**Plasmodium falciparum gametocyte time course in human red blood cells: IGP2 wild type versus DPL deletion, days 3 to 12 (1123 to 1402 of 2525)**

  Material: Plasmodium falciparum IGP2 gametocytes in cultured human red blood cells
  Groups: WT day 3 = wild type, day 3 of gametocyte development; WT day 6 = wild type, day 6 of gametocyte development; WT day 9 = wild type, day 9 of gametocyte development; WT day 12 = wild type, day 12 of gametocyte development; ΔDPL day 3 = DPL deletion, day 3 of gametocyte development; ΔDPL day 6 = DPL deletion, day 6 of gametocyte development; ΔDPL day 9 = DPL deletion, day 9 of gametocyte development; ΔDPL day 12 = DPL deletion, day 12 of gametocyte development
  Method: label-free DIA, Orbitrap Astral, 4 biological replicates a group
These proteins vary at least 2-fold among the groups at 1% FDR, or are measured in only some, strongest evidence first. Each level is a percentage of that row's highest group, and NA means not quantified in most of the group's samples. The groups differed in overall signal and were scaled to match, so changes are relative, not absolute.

Gene	Protein name	WT day 3	WT day 6	WT day 9	WT day 12	ΔDPL day 3	ΔDPL day 6	ΔDPL day 9	ΔDPL day 12
PF3D7_0720500	Uncharacterized protein	100	53	43	35	91	44	35	32
PF3D7_1012300	Cytochrome b-c1 complex subunit 7, putative	34	57	88	95	38	58	76	100
PF3D7_1367500	NADH-cytochrome b5 reductase, putative	94	48	35	30	100	59	41	39
PF3D7_0924400	Uncharacterized protein	79	96	38	45	100	86	48	47
PF3D7_0516700	Ubiquitin carboxyl-terminal hydrolase 2, putative	39	46	46	100	44	51	48	66
PF3D7_0935400	Gametocyte development protein 1	85	48	38	32	100	40	29	27
PF3D7_1123800	Structural maintenance of chromosomes protein 5	42	37	61	68	51	52	100	94
PF3D7_1321100	Protein kinase domain-containing protein	82	45	31	31	100	47	36	40
PF3D7_0803400	DNA repair and recombination protein RAD54, putative	87	45	35	38	100	51	40	48
PF3D7_1314400	Uncharacterized protein	29	52	95	77	32	55	97	100
PF3D7_1430300	diphosphoinositol-pentakisphosphate 1-kinase	37	62	81	75	41	68	90	100
PF3D7_1458500	Spindle assembly abnormal protein 4, putative	94	86	92	84	100	68	56	37
PF3D7_0711100	Uncharacterized protein	88	78	60	36	100	80	48	28
PF3D7_1034900	methionine--tRNA ligase	42	79	85	91	44	88	83	100
PF3D7_0509400	DNA-directed RNA polymerase subunit	93	37	46	44	100	42	67	54
PF3D7_0817600	Uncharacterized protein	86	39	22	20	100	22	20	20
PF3D7_1415300	RNA-binding protein Nova-1, putative	100	47	48	39	82	54	56	44
PF3D7_0209400	Sugar phosphate phosphatase	36	86	100	85	41	97	85	96
PF3D7_1361700	Cytochrome c oxidase subunit 2, putative	39	57	72	94	45	65	77	100
PF3D7_1426700	Phosphoenolpyruvate carboxylase	41	68	78	88	49	74	95	100
PF3D7_1457700	Large ribosomal subunit nuclear export factor, putative	100	47	36	36	98	43	41	41
PF3D7_1252600	Esterase, putative	74	46	26	27	100	58	36	40
PF3D7_0729500	mRNA (N6-adenosine)-methyltransferase, putative	82	56	36	40	100	47	35	36
PF3D7_0815500	Uncharacterized protein	84	60	32	35	100	68	33	45
PF3D7_1372100	Plasmodium RESA N-terminal domain-containing protein	81	100	79	53	63	57	45	40
PF3D7_1118000	Uncharacterized protein	38	81	80	100	32	77	74	99
PF3D7_1320600	Ras-related protein Rab-11A	43	85	96	91	46	94	100	98
PF3D7_1227800	Elongator complex protein 3, putative	95	39	48	41	100	49	59	53
PF3D7_1105600	Translocon component PTEX88	95	59	47	42	100	67	51	49
PF3D7_0217900	HotDog ACOT-type domain-containing protein	35	57	71	88	39	64	70	100
PF3D7_1212000	Glutathione peroxidase	100	45	50	40	86	47	45	43
PF3D7_1470400	Mitochondrial pyruvate carrier	33	54	78	80	33	79	98	100
PF3D7_1025200	ATP synthase mitochondrial F1 complex assembly factor 2, putative	38	58	100	63	40	61	86	72
PF3D7_0901800	Uncharacterized protein	100	37	18	14	82	24	11	14
PF3D7_0105500	Uncharacterized protein	37	52	100	78	36	49	100	100
IscA2	Iron-sulfur assembly protein IscA2	29	41	60	73	35	45	64	100
PF3D7_0910400	Selenide water dikinase, putative	93	75	53	42	100	73	51	46
PF3D7_0520100	Protein phosphatase PPM9, putative	92	76	42	57	100	69	44	48
PF3D7_1333600	U3 small nucleolar RNA-associated protein 4, putative	100	47	40	40	89	45	48	42
PF14_0045	Uncharacterized protein PF3D7_1404800	77	60	41	33	100	81	57	52
PF3D7_0709100	Cg1 protein	87	81	55	42	100	87	57	50
PF3D7_1223000	Uncharacterized protein	94	54	23	25	100	35	7	NA
PF3D7_0722700	Uncharacterized protein	31	53	62	87	36	59	60	100
PF3D7_0914100	Uncharacterized protein	97	43	27	28	100	41	41	34
PF3D7_0908400	Uncharacterized protein	100	52	20	23	96	56	20	27
PF3D7_1313800	Uncharacterized protein	99	69	48	43	100	73	55	43
PF3D7_1319400	Uncharacterized protein	51	48	39	100	62	40	36	44
PF3D7_1455200.1	Methyltransferase, putative	36	57	85	100	38	53	56	57
PF3D7_1476300	Plasmodium RESA N-terminal domain-containing protein	84	55	32	45	100	58	43	50
PF3D7_1025600	Cytochrome c oxidase copper chaperone, putative	36	49	84	96	28	56	93	100
PF3D7_0511200	Stearoyl-CoA desaturase	33	75	100	48	49	96	62	46
PF3D7_0108000	Proteasome subunit beta	39	61	52	100	34	42	60	66
PF3D7_1432900	SF-assemblin, putative	33	35	80	55	40	47	100	56
PF3D7_0315200	Circumsporozoite- and TRAP-related protein	87	96	40	42	100	93	40	42
IscS	Cysteine desulfurase IscS	48	41	61	75	50	47	78	100
PF3D7_1459300	OPA3-like protein, putative	35	50	77	82	40	54	77	100
PF3D7_0726050	Early transcribed membrane protein	100	31	26	16	93	31	20	20
PF3D7_1357800	T-complex protein 1 subunit delta	46	66	79	91	41	68	77	100
PF3D7_1141800	EELM2 domain-containing protein, putative	53	31	48	72	72	51	98	100
PF3D7_1470900	Proteasome subunit beta	42	57	54	100	36	41	57	68
PF3D7_1330800	RNA-binding protein, putative	100	68	39	40	90	71	49	42
PF3D7_0925000	Uncharacterized protein	NA	34	63	100	NA	13	10	22
PF3D7_0513500	Mitochondrial import inner membrane translocase subunit TIM16, putative	56	34	58	63	59	46	85	100
PF3D7_0610800	transketolase	45	70	78	96	40	67	71	100
PF3D7_0802600	Adenylyl cyclase beta	88	41	29	33	100	52	40	44
PF3D7_0518300	Proteasome subunit beta	39	58	53	100	34	41	59	68
PF3D7_1120700	Uncharacterized protein	18	33	76	100	17	34	51	46
PF3D7_1353900	Proteasome subunit alpha type	45	66	62	100	39	52	64	73
PF3D7_0717700	serine--tRNA ligase	39	69	56	77	43	70	58	100
PF3D7_1334200	Chaperone binding protein, putative	35	64	62	90	40	75	74	100
PF3D7_0630600	Deubiquitinating enzyme MINDY-3/4 conserved domain-containing protein	41	61	69	100	41	68	67	71
PF3D7_0729600.1	COX assembly mitochondrial protein	33	40	86	74	35	50	100	97
PF3D7_1003900	Dynein attachment factor N-terminal domain-containing protein	19	52	93	100	17	20	29	29
PF3D7_0321300	Uncharacterized protein	23	31	66	50	34	67	100	69
PF3D7_0308700	Uncharacterized protein	81	100	67	38	72	44	32	30
PF3D7_1351000	Phosphatidylinositol transfer protein, putative	89	88	63	42	100	89	61	44
PF3D7_1331700	glutamine--tRNA ligase	42	74	86	87	47	83	86	100
PF3D7_0704100	Basal complex transmembrane protein 2	76	41	26	32	100	43	32	42
PF3D7_0711200	Uncharacterized protein	100	71	54	38	98	56	49	41
PF3D7_1451000	Uncharacterized protein	100	55	48	37	77	55	53	41
PF3D7_0934800	cAMP-dependent protein kinase catalytic subunit	38	64	83	100	54	67	59	65
PF3D7_0606300	Uncharacterized protein	27	52	92	76	27	61	91	100
PF3D7_0306200	Activator of Hsp90 ATPase	39	87	97	85	40	100	89	93
PF3D7_0313100	Ubiquitin-protein ligase, putative	92	47	38	31	100	49	34	36
PF3D7_0108800	Mitochondrial carrier protein, putative	40	72	100	91	40	68	76	84
PF3D7_0604000	Uncharacterized protein	42	76	100	78	51	87	94	85
PF3D7_1452900	Uncharacterized protein	30	70	100	69	30	59	70	77
PF3D7_0322000	Peptidyl-prolyl cis-trans isomerase	43	63	61	80	36	66	62	100
PF3D7_1031200	MORN repeat-containing protein 1	88	27	18	22	100	28	13	26
PF3D7_1415400	Btz domain-containing protein	91	80	50	47	100	80	53	40
PF3D7_0309300	carnosine N-methyltransferase	100	65	50	44	85	68	49	43
PF3D7_0909100	Uncharacterized protein	27	27	60	43	36	46	100	63
PF3D7_0601200	Pfmc-2TM Maurer's cleft two transmembrane protein	100	53	30	29	56	25	15	12
PF3D7_1353800	Proteasome subunit alpha type	34	53	47	100	34	47	58	72
PF3D7_0704000	Uncharacterized protein	100	76	53	47	80	68	44	39
PF3D7_1253400	Acyl-CoA synthetase	81	52	32	30	100	60	46	46
PF3D7_1218600	arginine--tRNA ligase	40	74	76	87	46	100	92	98
PF3D7_1027100	U3 small nucleolar ribonucleoprotein protein MPP10, putative	100	39	44	55	84	41	64	65
PF3D7_1029300	Uncharacterized protein	100	45	64	32	88	35	41	30
PF3D7_1465000	Cytochrome c oxidase subunit ApiCOX25, putative	40	56	79	95	46	63	76	100
PF3D7_0618600	Rhomboid-like protease	39	38	59	65	36	56	92	100
PF3D7_1000200	Rifin	100	24	10	NA	34	NA	NA	NA
PF3D7_1126000	threonine--tRNA ligase	43	76	76	78	44	88	82	100
PF3D7_0220600	Exported protein (Hyp9)	100	71	47	43	89	54	35	41
PF3D7_1410200	CTP synthase	38	64	80	85	38	81	83	100
PF3D7_1124700	GrpE protein homolog	75	66	100	51	61	59	54	40
PF3D7_1241400	RNA-binding protein, putative	41	63	60	54	55	100	89	75
PF3D7_1013100	U3 small nucleolar RNA-associated protein 13, putative	100	53	40	47	89	48	47	49
PF3D7_1450300	NADPH--cytochrome P450 reductase, putative	43	69	98	86	46	84	97	100
CRT	Chloroquine resistance transporter	100	69	50	41	89	69	39	39
PF3D7_0218200	SUZ domain-containing protein, putative	89	81	43	38	100	74	46	37
PF3D7_0920100	Chaperone, putative	40	59	100	87	35	66	93	97
PF3D7_0509900	Uncharacterized protein	35	33	55	66	42	44	100	95
PF3D7_1404400	Ribosomal protein L16, mitochondrial, putative	29	68	100	62	25	50	67	58
PF3D7_0215000	Acyl-CoA synthetase	95	74	68	45	100	71	56	43
PF3D7_0935900	Ring-exported protein 1	100	70	45	43	97	56	49	47
PF3D7_1305000	MCL1 domain-containing protein, putative	44	48	48	92	45	50	77	100
PF3D7_0515500	Amino acid transporter, putative	28	58	100	70	27	70	89	71
ALBA4	DNA/RNA-binding protein ALBA4	40	54	77	85	41	66	100	97
PF3D7_0807400	Coenzyme Q-binding protein COQ10 homolog, mitochondrial	29	43	90	97	27	40	100	98
PF3D7_1027200	Mitochondrial ribosomal protein S22, putative	33	66	100	70	30	58	89	82
PF3D7_0324600	Stevor	100	44	11	8	68	36	16	16
PF3D7_1426100	Nascent polypeptide-associated complex subunit beta	44	43	41	96	32	58	68	100
PF3D7_0104200		93	70	56	42	100	75	55	51
PF3D7_0204100	Sel1 repeat-containing protein, putative	82	75	65	42	100	79	63	48
PF3D7_1328400	DUF1279 domain-containing protein	41	55	80	69	46	79	100	100
PF3D7_0723800	NE-rich protein	81	58	60	75	100	42	46	49
PF3D7_1361800	Glideosome-associated connector	78	75	41	56	100	87	55	73
PF3D7_1001700	Plasmodium RESA N-terminal domain-containing protein	100	61	33	43	95	55	30	42
PF3D7_1439400	Cytochrome b-c1 complex subunit Rieske, putative	44	64	85	95	46	66	79	100
PF3D7_0213500	Tetratricopeptide repeat protein, putative	49	70	91	100	41	56	55	56
PF3D7_1329300	Chromatin assembly factor 1 subunit B, putative	53	47	44	100	55	38	37	50
PF3D7_0320300	T-complex protein 1 subunit epsilon	48	75	83	96	43	71	79	100
PF3D7_0616000	pyridoxal kinase	96	44	37	32	100	42	32	37
PF3D7_0913400	Translation elongation factor P/YeiP central domain-containing protein	42	73	100	89	36	68	82	91
PF3D7_1456800	H(+)-exporting diphosphatase	95	74	48	42	100	78	43	44
PF3D7_0501800	Protein HIRA	51	49	41	100	62	42	38	48
PF3D7_0807200	Uncharacterized protein	100	64	49	51	84	50	36	43
FBPA	Fructose-bisphosphate aldolase	34	42	49	100	30	40	58	72
PF3D7_0710300	Phosphatidate cytidylyltransferase	100	55	48	28	96	63	39	25
PF3D7_1127500	Protein disulfide-isomerase, putative	98	39	59	67	95	52	91	100
PF3D7_1368300	Uncharacterized protein	47	36	54	65	49	39	82	100
PF3D7_1336800	Nuclear migration protein nudC	40	85	88	97	45	92	91	100
PF3D7_1001200	Acyl-CoA-binding domain-containing protein 6	100	59	24	28	68	37	20	19
PF3D7_0220200	Uncharacterized protein	100	34	15	19	65	26	NA	NA
PF3D7_1147700	ATP synthase subunit delta, mitochondrial, putative	32	59	87	78	39	69	98	100
PF3D7_1332900	isoleucine--tRNA ligase	42	79	78	75	52	97	86	100
PF3D7_1131300	Uncharacterized protein	32	29	55	82	39	40	87	100
PF3D7_0929600	G2 protein, putative	49	100	42	30	84	89	40	28
PF3D7_1362200	RuvB-like helicase	48	62	100	98	43	41	51	43
PF3D7_0516100	Cation-transporting ATPase	42	63	83	60	56	99	100	86
PF3D7_1103800	CCR4-NOT transcription complex subunit 1, putative	70	100	64	53	56	73	49	42
PF3D7_0317500	Kinesin-5	78	51	91	100	66	34	35	39
PF3D7_1307300	ATP-dependent RNA helicase	41	63	100	67	44	57	83	70
PF3D7_1211400	Heat shock protein DNAJ homologue Pfj4	46	100	99	70	44	72	67	57
PF3D7_0525100	Long-chain-fatty-acid--CoA ligase	43	64	100	72	50	80	92	80
PF3D7_1131200	Uncharacterized protein	19	37	62	100	17	19	22	20
PF3D7_1430900	Cytochrome c oxidase polypeptide II	39	50	69	89	43	59	70	100
PF3D7_0315400	Uncharacterized protein	100	42	23	32	91	40	32	44
PF3D7_1440000	Uncharacterized protein	43	52	100	73	50	39	57	33
PF3D7_1110600	Mitochondrial ribosomal protein L11, putative	43	70	100	59	34	51	62	49
PF3D7_0415800	RING zinc finger protein, putative	77	57	28	25	100	62	31	20
PF3D7_1474400	Uncharacterized protein	79	76	100	98	68	67	40	41
PF3D7_1201200	Plasmodium RESA N-terminal domain-containing protein	86	50	22	29	100	50	41	40
PFE0570w	MATH and LRR domain-containing protein PFE0570w	99	66	44	46	100	79	57	53
pdx1	Pyridoxal 5'-phosphate synthase subunit Pdx1	50	83	58	86	44	75	53	100
PF3D7_1333000	20 kDa chaperonin	100	53	56	49	58	35	34	49
PF3D7_0801900	Lysine-specific histone demethylase, putative	40	54	71	64	56	87	100	85
PF3D7_1453900	Uncharacterized protein	89	57	39	61	100	63	59	61
NCR1	Niemann-Pick type C1-related protein	92	60	52	47	100	62	46	44
PF3D7_1443600	Gamma-tubulin complex component, putative	53	52	100	92	42	51	91	77
PF3D7_1250000	rRNA-processing protein FCF2, putative	100	37	35	42	79	32	43	49
PF3D7_0721400	Rhoptry protein, putative	40	87	100	92	41	90	80	100
PF3D7_0824000	Uncharacterized protein	35	100	28	23	32	33	16	23
PF3D7_1340600	RNA lariat debranching enzyme, putative	99	79	45	55	100	69	50	52
PF3D7_1229700	Uncharacterized protein	39	66	85	79	46	78	89	100
PF3D7_0307600	Uncharacterized protein	40	34	51	81	47	48	87	100
PF3D7_1368800	DNA repair endonuclease XPF, putative	91	100	52	57	88	68	38	44
PF3D7_0212100	Transcription factor with AP2 domain(S)	89	68	47	52	100	53	41	44
PF3D7_1439500	Oocyst rupture protein 2, putative	84	29	26	33	100	41	38	34
PF3D7_0214000	T-complex protein 1 subunit theta	46	73	84	96	44	75	76	100
PES	Pescadillo homolog	100	49	41	52	99	48	58	55
PF3D7_0302700	CDGSH iron-sulfur domain-containing protein, putative	39	46	71	77	40	47	87	100
PF3D7_1333400	AMMECR1 domain-containing protein	41	69	72	85	45	76	70	100
PF3D7_0527300	Methionine aminopeptidase	39	52	100	64	28	49	86	69
PF3D7_1103900	RIIa domain-containing protein	NA	15	65	100	NA	NA	9	NA
PF3D7_0830500	Sporozoite and liver stage tryptophan-rich protein, putative	97	65	44	43	100	60	50	48
PF3D7_0206900.2	Merozoite surface protein 5	100	41	17	28	97	26	13	29
PF3D7_1460000	Biotin--protein ligase 2	26	52	92	93	30	51	78	100
PF3D7_0930400.2	Zinc finger protein, putative	99	70	49	41	100	78	52	38
PF3D7_1238600	Sphingomyelin phosphodiesterase	43	73	97	74	47	90	100	84
PF3D7_1460200	Uncharacterized protein	40	67	100	68	38	68	94	83
PF3D7_0705900	ATP synthase subunit C, putative	31	45	69	65	33	64	85	100
PF3D7_0704900	Peptide chain release factor 2	41	66	100	69	42	62	85	77
PF3D7_1354300	Putative rRNA methyltransferase	100	50	42	49	87	51	56	52
PF3D7_1134700	DNA-directed RNA polymerase subunit beta	100	39	42	38	94	42	55	43
PF3D7_0926100	Protein kinase, putative	89	76	48	52	100	66	45	46
PF3D7_1235500	mRNA methyltransferase, putative	76	59	41	45	100	53	47	47
PF3D7_0616800	Malate:quinone oxidoreductase	45	67	97	87	47	77	91	100
PF3D7_0823900	Dicarboxylate/tricarboxylate carrier	45	69	98	91	49	79	95	100
PFC0810c	Uncharacterized protein PFC0810c	91	63	45	52	100	65	45	60
PF3D7_0422300	Tubulin alpha chain	44	66	73	100	32	43	54	77
PF3D7_1009300	Uncharacterized protein	39	63	100	67	39	55	75	66
MyoA	Myosin-A	93	69	65	43	100	61	60	56
PF3D7_0707900	Ribosome biogenesis protein NSA2 homolog	100	35	45	54	89	35	54	59
PF3D7_1229500	T-complex protein 1 subunit gamma	49	76	82	94	44	76	82	100
PF3D7_0727400	Proteasome subunit alpha type	43	63	60	100	38	51	65	76
PF3D7_1368900	Arabinogalactan protein	98	54	38	36	100	57	41	41
PF3D7_1411500	MI domain-containing protein	100	39	43	45	81	47	53	51
PF3D7_1235300	CCR4-NOT transcription complex subunit 4, putative	100	68	45	42	99	69	51	47
PF3D7_0715000	4-nitrophenylphosphatase	34	53	90	88	20	64	83	100
PF3D7_1446900	Glutaminyl-peptide cyclotransferase, putative	48	43	65	69	51	55	90	100
PF3D7_1038100	GDP dissociation inhibitor, putative	29	72	77	75	33	72	74	100
PF3D7_1428200	Major facilitator superfamily domain-containing protein, putative	93	36	20	29	100	41	31	28
PF3D7_1111500	acylphosphatase	34	64	76	90	33	65	66	100
PF3D7_1221000	Histone-lysine N-methyltransferase, H3 lysine-4 specific	98	44	53	58	100	52	79	78
PF3D7_1474800	Proteasome subunit alpha type-1, putative	42	63	57	100	39	50	65	72
PF3D7_1426900	Cytochrome b-c1 complex subunit 6	32	47	68	84	35	53	71	100
PF3D7_0517400	FACT complex subunit	62	71	76	100	64	64	49	37
PF3D7_0619600	Uncharacterized protein	100	54	62	41	89	45	45	33
PF3D7_1362400	Calpain	94	41	58	60	100	45	68	67
PF3D7_1348400	Uncharacterized protein	49	100	81	71	58	70	47	42
PF3D7_1404500	rRNA biogenesis protein RRP5, putative	100	41	37	64	90	45	58	67
PF3D7_0301400	Uncharacterized protein	100	53	30	23	63	31	16	23
IscA1	Iron-sulfur assembly protein IscA1	39	50	74	86	37	51	81	100
PF3D7_0515400	Uncharacterized protein	77	74	39	33	100	47	36	29
PF3D7_0202900	Palmitoyltransferase	19	13	12	37	22	23	22	100
PKG	cGMP-dependent protein kinase	45	58	100	95	57	72	89	83
PF3D7_1126700	Autophagy-related protein 23, putative	84	69	81	44	100	82	81	54
PF3D7_1019100	Uncharacterized protein	65	100	48	31	74	52	36	33
PF3D7_0306000	Uncharacterized protein	32	45	54	87	31	38	43	100
RPS2	Small ribosomal subunit protein uS2	100	73	36	87	78	77	76	78
Pfs16	Parasitophorous vacuole membrane protein S16	36	64	85	93	37	63	87	100
PF3D7_1310200	Uncharacterized protein	100	33	13	17	93	49	18	23
PF3D7_0319500	RNA-binding protein, putative	100	75	60	48	86	68	67	34
PF3D7_1407300	Pre-mRNA-splicing factor 38B, putative	100	82	49	47	85	63	50	42
PF3D7_1237000	SUMO-activating enzyme subunit	62	50	40	100	49	43	39	34
PF3D7_1439600	Cytochrome c oxidase subunit ApiCOX26, putative	40	56	77	98	42	59	73	100
PF3D7_1402100	tRNA pseudouridine(55) synthase	100	72	42	57	95	65	41	54
PF3D7_0903300	Uncharacterized protein	100	38	27	34	86	37	36	38
PF3D7_0504800	Uncharacterized protein	85	78	68	40	100	78	72	39
PF3D7_0809800	Uncharacterized protein	24	30	57	100	20	23	27	28
PF3D7_0317000	Proteasome subunit alpha type-3, putative	38	58	48	100	34	44	57	70
PF3D7_0412000	LITAF-like zinc finger protein, putative	100	87	77	43	89	82	66	48
PF3D7_1127100	Deoxyuridine 5'-triphosphate nucleotidohydrolase	30	40	48	100	23	38	43	56
PF3D7_0609800	Palmitoyltransferase	34	64	84	89	42	83	75	100
PF3D7_1308000	Uncharacterized protein	41	82	77	79	47	84	94	100
PF3D7_0907700	Proteasome activator 28 subunit beta, putative	50	53	41	100	40	38	55	73
PF3D7_1109200	Dynein regulatory complex protein 10	13	29	48	100	NA	12	15	19
PF3D7_0301600	Uncharacterized protein	100	70	45	37	82	53	48	44
PF3D7_1330500	CTLH domain-containing protein, putative	39	63	89	100	44	68	84	77
PF3D7_0931100	Nucleolar protein Nop52, putative	94	46	41	43	100	53	54	51
PF3D7_0716200	PDCD2 domain-containing protein, putative	73	59	49	37	100	92	79	49
PF3D7_0909300	Apoptosis-related protein	20	45	67	93	30	63	78	100
PF3D7_1303500	Sodium/hydrogen exchanger	41	62	100	78	53	74	100	73
PF3D7_0217400	Uncharacterized protein	87	38	34	28	100	46	39	40
PF3D7_1367700	Alanine--tRNA ligase	44	75	69	76	48	89	75	100
PF3D7_1227700	Uncharacterized protein	100	77	62	43	100	71	65	49
UTP11	Probable U3 small nucleolar RNA-associated protein 11	100	38	39	45	92	41	52	55
PF3D7_1242500	Uncharacterized protein	36	52	100	64	35	44	63	56
PF3D7_1414000	26S proteasome regulatory subunit RPN13, putative	41	59	65	100	40	57	69	92
PF3D7_1302100	Gamete antigen 27/25	43	66	76	87	36	64	72	100
PF3D7_1442100	Replication factor A protein 3, putative	28	30	64	100	29	24	24	25
PF3D7_0630900	ATP-dependent RNA helicase	100	50	42	37	81	56	51	35
PF3D7_1303100	Methyltransferase, putative	23	29	48	82	22	37	50	100
PF3D7_0928000.1	Cytochrome c oxidase subunit 6B, putative	39	56	76	100	42	57	72	99
PF3D7_1326000	Uncharacterized protein	42	58	80	99	45	61	76	100
PF3D7_1411900	P1/s1 nuclease, putative	100	52	32	25	75	39	31	28
PF3D7_0112200	Multidrug resistance-associated protein 1	100	44	28	27	92	39	32	25
PF3D7_0109800	phenylalanine--tRNA ligase	41	79	71	76	44	89	73	100
PF3D7_1142000	Heptatricopeptide repeat-containing protein, putative	33	47	100	65	40	50	88	66
PF3D7_1249300	Protein phosphatase PPM4, putative	88	66	43	57	100	64	58	60
PF3D7_0802300	Periodic tryptophan protein 2, putative	100	52	41	44	85	48	46	44
PF3D7_1409300	DNA damage-inducible protein 1, putative	41	89	100	98	48	82	80	92
PF3D7_1018800	DUF155 domain-containing protein	44	46	75	65	50	61	100	87
PF3D7_0213700	Protein FAM136A	43	65	79	90	43	70	84	100
PF3D7_1449800	Uncharacterized protein	28	72	69	78	32	77	81	100
CRK2	Cyclin-dependent kinase 2 homolog	44	62	97	85	52	72	92	100
PF3D7_0507800	Uncharacterized protein	41	54	67	84	45	69	86	100
PF3D7_0906910	Tubulin-specific chaperone, putative	34	68	91	100	30	79	73	91